## Metabolite profiles of drug-sensitive D6 and resistant SB1-A6 Plasmodium falciparum-infected red blood cells under atovaquone or DSM-1

Trophozoite-stage Plasmodium falciparum cultures in human red blood cells were exposed for 2.5 hours to ten times the inhibitory concentration of atovaquone or DSM-1, then extracted with methanol. Atovaquone blocks the cytochrome bc1 complex of the parasite's mitochondrial electron transport chain. In blood stages the chain's essential job is to regenerate ubiquinone for dihydroorotate dehydrogenase (DHODH), the pyrimidine synthesis enzyme that DSM-1 inhibits directly. D6 is a drug-sensitive strain, and SB1-A6 is a clone selected for acridone resistance that carries extra copies of the DHODH gene and a point mutation in it.

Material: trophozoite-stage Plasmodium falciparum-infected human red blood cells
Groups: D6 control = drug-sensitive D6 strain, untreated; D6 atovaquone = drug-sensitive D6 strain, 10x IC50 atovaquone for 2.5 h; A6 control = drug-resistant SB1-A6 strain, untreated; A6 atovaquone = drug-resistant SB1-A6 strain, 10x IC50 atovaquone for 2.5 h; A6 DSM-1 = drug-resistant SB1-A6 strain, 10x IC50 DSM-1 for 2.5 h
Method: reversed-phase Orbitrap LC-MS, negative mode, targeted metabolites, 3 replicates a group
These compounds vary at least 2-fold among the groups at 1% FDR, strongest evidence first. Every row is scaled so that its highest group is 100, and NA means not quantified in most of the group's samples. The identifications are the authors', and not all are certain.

| name | D6 control | D6 atovaquone | A6 control | A6 atovaquone | A6 DSM-1 |
| --- | --- | --- | --- | --- | --- |
| Dihydroorotic acid | 4 | 100 | 1 | 3 | 3 |
| N-Carbamoylaspartic acid | 9 | 100 | 3 | 4 | 6 |
| Orotic acid | 3 | 100 | 3 | 4 | 4 |
| CTP | 39 | 100 | 9 | 76 | 40 |
| dCTP | 100 | 37 | 7 | 97 | 98 |
| Sedoheptulose 1-phosphate or Sedoheptulose 7-phosphate | 23 | 100 | 28 | 89 | 40 |
| IMP | 20 | 75 | 39 | 100 | 31 |
| AICAR | 14 | 31 | 45 | 100 | 46 |
| Glucono-delta-lactone | 12 | 39 | 34 | 100 | 16 |
| dTMP | 36 | 100 | 57 | 88 | 62 |
| Thymidine | 28 | 100 | 39 | 80 | 50 |
| Lactic acid | 19 | 28 | 33 | 100 | 20 |
| Pantothenic acid | 21 | 41 | 33 | 100 | 22 |
| dAMP | 38 | 100 | 54 | 77 | 62 |
| XMP | 53 | 100 | 39 | 75 | 59 |
| ADP-glucose | 39 | 64 | 51 | 100 | 44 |

Carbamoyl-aspartate and dihydroorotate, the pyrimidine intermediates just upstream of DHODH, peak sharply in atovaquone-treated D6 parasites. In the resistant line they stay close to untreated levels under either drug, which is consistent with a blocked DHODH step in sensitive parasites only. The extracts come from whole infected red cells, so host-cell metabolites can contribute to many of the measurements.